== Protein levels in human MCF-7 breast cancer cells grown as 2D monolayers or 3D cultures in three different media [1-188 of 376] ==

MCF-7 is an oestrogen receptor-positive human breast cancer cell line. Here the cells were grown either as flat 2D monolayers or as 3D cultures, each in one of three media: conventional DMEM, Melbourne Medium, or human plasma-like medium (HPLM). Melbourne Medium and HPLM are designed to mimic the small-molecule make-up of human blood plasma, unlike the nutrient-rich DMEM. Whole-cell proteomes were compared across all six conditions.

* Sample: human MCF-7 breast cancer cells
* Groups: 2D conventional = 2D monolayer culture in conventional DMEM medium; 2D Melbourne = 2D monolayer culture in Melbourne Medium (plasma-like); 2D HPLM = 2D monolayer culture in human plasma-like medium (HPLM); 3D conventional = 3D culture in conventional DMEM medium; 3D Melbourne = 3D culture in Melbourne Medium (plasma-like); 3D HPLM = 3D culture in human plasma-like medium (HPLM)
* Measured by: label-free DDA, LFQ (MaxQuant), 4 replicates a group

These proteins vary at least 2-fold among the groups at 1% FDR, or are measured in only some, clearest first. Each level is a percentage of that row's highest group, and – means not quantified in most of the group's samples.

symbol,2D conventional,2D Melbourne,2D HPLM,3D conventional,3D Melbourne,3D HPLM
P4HA1,9,11,8,100,87,90
NDRG1,16,9,11,100,68,69
AGR2,11,12,13,96,66,100
P4HA2,–,3,–,96,100,94
ERO1A,16,16,14,100,79,78
CLU,22,15,16,100,91,99
CHGA,24,24,100,7,12,9
HK2,30,24,8,100,100,71
ALDOC,16,21,15,100,74,95
LDHA,21,25,20,100,70,93
PGM5,23,100,24,–,6,5
NQO1,100,17,100,72,72,80
NPNT,89,85,100,14,25,9
ENO2,22,28,20,100,63,77
KDM3A,6,13,5,100,82,60
DHRS2,13,11,100,–,12,35
SLC2A1,9,9,6,98,100,84
FREM2,41,78,100,9,25,27
FTH1,47,20,42,81,94,100
ALAD,100,92,80,10,15,18
FAM162A,21,25,21,98,87,100
SYTL2,100,75,76,26,24,19
PNPO,100,16,93,82,66,81
ALDH4A1,94,68,100,22,29,27
PGK1,26,26,26,100,78,93
TIMP3,100,58,73,9,25,16
SFXN3,31,30,13,92,100,93
PLOD1,15,14,12,100,96,75
NEDD4L,83,81,100,14,18,23
AIF1L,100,93,83,24,24,22
GPI,30,31,29,100,58,79
IREB2,56,100,14,33,22,11
ELAPOR1,44,25,56,85,84,100
BCAM,96,100,78,21,22,26
SDSL,71,18,100,44,42,50
CNN2,94,80,100,20,17,19
NPY1R,16,23,–,80,100,82
PLOD2,–,8,–,100,67,68
ADD3,17,27,23,85,72,100
S100A4,42,27,18,100,92,55
MYO1B,75,100,98,32,36,33
ELP2,29,20,50,96,100,97
GSTM4,100,15,13,10,–,7
PFKP,32,36,33,100,100,93
ABCC1,16,42,19,100,100,82
RAB31,15,18,26,91,100,84
BAG3,85,98,100,36,31,33
NID1,–,14,16,56,100,85
EPS8L1,100,69,99,24,18,25
PREX1,79,100,73,29,32,38
GRN,98,100,43,27,25,22
SLC26A2,20,31,40,77,98,100
GFRA1,–,23,31,93,91,100
MISP,99,100,87,31,21,25
PPT1,94,100,81,31,33,28
BCAS1,100,12,70,–,–,7
ILVBL,36,29,35,100,89,88
SEMA3C,40,34,38,82,100,79
ABCB6,31,32,19,97,100,83
ACSS3,81,74,100,37,42,38
ADI1,40,30,48,100,63,88
PAWR,78,91,100,38,32,41
ELP3,30,19,41,95,100,99
SCD,92,37,28,100,81,70
ALDH1B1,90,100,84,25,48,33
RSBN1,26,35,43,86,100,86
SRGAP2,74,100,60,21,28,22
TRIM24,76,82,100,40,50,37
FBP1,100,73,55,40,35,31
CKMT1A,100,71,78,34,29,35
UNC13D,100,85,25,27,17,–
SLC3A2,57,60,38,96,100,96
VWA8,46,65,100,20,40,36
CSRP1,100,72,72,38,37,37
SLC38A2,39,39,–,44,100,18
FAM83B,98,91,100,29,29,17
RAB27B,100,94,81,44,34,37
LGALS3BP,38,64,34,100,87,91
NAB2,26,24,31,80,100,74
FAM107B,100,82,61,25,37,–
NHERF2,94,78,100,39,30,42
FDXR,79,74,100,25,43,47
HLA-C,33,29,–,100,73,94
MDK,43,26,83,67,71,100
NTHL1,56,28,55,91,100,72
RHPN2,23,32,35,65,69,100
CD47,72,100,77,33,40,38
TFRC,76,94,40,100,93,77
OAT,56,51,37,87,100,80
GATA3,89,82,100,32,33,32
CHD3,25,25,27,69,97,100
PGM1,43,43,33,100,77,81
UGDH,47,47,51,93,96,100
LAD1,98,87,100,28,36,51
ADD1,41,46,39,91,78,100
CA12,42,100,56,39,45,26
CRABP1,40,24,–,98,74,100
LXN,43,35,45,100,58,77
SCIN,100,97,76,47,43,43
ALDOA,48,45,41,100,73,99
HSP90B1,47,47,48,94,97,100
RPS6KA3,41,44,36,100,99,94
FLNA,80,100,93,50,46,48
PLD3,96,100,61,40,39,24
SELENBP1,100,65,80,49,40,52
PDCD4,44,59,55,73,100,76
TPX2,33,100,25,30,27,15
DOHH,71,100,84,40,47,39
GYS1,59,47,43,98,93,100
SPTBN2,58,55,48,100,92,98
LRRC58,41,100,43,–,26,–
PKM,50,53,48,100,86,95
SDHB,41,42,55,79,100,95
LGALS3,100,74,46,–,27,–
GIPC1,100,88,73,49,54,42
PRXL2A,54,58,46,97,100,94
ITGA2,46,56,64,89,100,90
TK1,38,100,26,47,60,33
MRPL11,88,100,93,42,60,54
DSP,54,44,51,100,82,91
QPRT,100,67,39,57,45,35
SDHA,64,47,59,91,100,94
SPINT1,100,74,70,45,29,38
CISD1,57,40,59,73,100,88
EPS15L1,92,100,95,46,44,47
AASDHPPT,100,99,92,48,51,47
SLC7A1,44,81,29,78,100,55
TAOK3,65,69,100,26,36,26
GBE1,52,46,45,100,73,95
PDLIM7,83,100,73,35,44,30
RBM3,57,70,100,29,31,46
MUC5B,–,–,–,41,26,100
Pcbd1,84,69,100,45,37,55
ZNF217,65,80,100,56,43,66
KYAT3,74,37,100,60,63,74
H1-10,27,33,47,83,83,100
RPL32,50,44,34,84,100,100
ANXA3,94,100,95,42,39,50
HMGCS1,100,58,32,45,38,35
VCL,97,93,100,60,46,57
TMEM87A,46,39,39,93,95,100
SDC1,71,100,94,–,–,30
PDLIM5,41,42,57,76,78,100
ATOX1,100,72,87,50,33,49
HEBP1,93,83,100,48,41,43
TMSB10,50,57,100,25,26,34
ISG15,34,24,31,100,23,75
NOS1AP,29,29,48,67,100,89
MMUT,100,76,75,33,51,36
SDF4,100,92,71,48,50,44
DHRS7,64,62,49,100,99,97
TMX2,100,88,67,51,59,45
METAP2,86,100,87,52,54,46
MPI,47,46,48,99,87,100
B2M,41,37,38,100,62,91
DDB2,45,58,44,100,81,85
KDM5B,32,50,41,100,60,67
IVD,94,86,100,46,59,57
COX17,98,100,84,35,47,41
PAK2,93,96,100,56,48,58
MRPL45,86,100,81,39,58,51
EFEMP1,30,100,61,–,–,–
KIFC1,41,100,23,44,56,32
NDUFA4,71,89,100,41,54,44
BSG,49,52,50,100,97,99
MRPL16,92,100,97,47,70,56
OGA,49,43,100,75,63,92
LYSMD2,100,76,70,40,44,48
IFITM3,36,70,51,93,76,100
TAX1BP3,100,91,65,41,49,43
GALNT7,55,37,56,91,75,100
SLC12A2,86,54,49,100,84,89
PALLD,70,100,67,63,54,32
RSU1,100,93,68,49,39,42
NINJ1,100,89,–,29,31,–
DAG1,73,100,77,39,35,34
CGN,100,96,96,–,–,30
GGT2P/GGT1/GGT3P,100,73,42,–,30,–
GAPDH,46,50,45,96,68,100
GSTM3,100,83,65,44,48,43
ELOVL5,41,52,33,73,100,84
H1-0,32,36,36,92,100,99
TACSTD2,82,100,87,49,47,53
IGFBP5,42,34,100,95,52,63
ABCD1,100,87,93,50,43,52
ZYX,72,81,100,43,33,44
REEP5,99,80,100,47,40,40
ELP1,62,41,72,92,100,95

Glycolytic and hypoxia-responsive proteins are much higher in all three 3D conditions than in monolayers, as expected from oxygen gradients inside multicellular 3D cell masses. These include HK2, LDHA, PGK1, ENO2, the glucose transporter SLC2A1, NDRG1, ERO1A and the collagen-modifying P4HA1 and P4HA2. A few proteins peak in a single 2D medium, for example CHGA in HPLM and PGM5 in Melbourne Medium.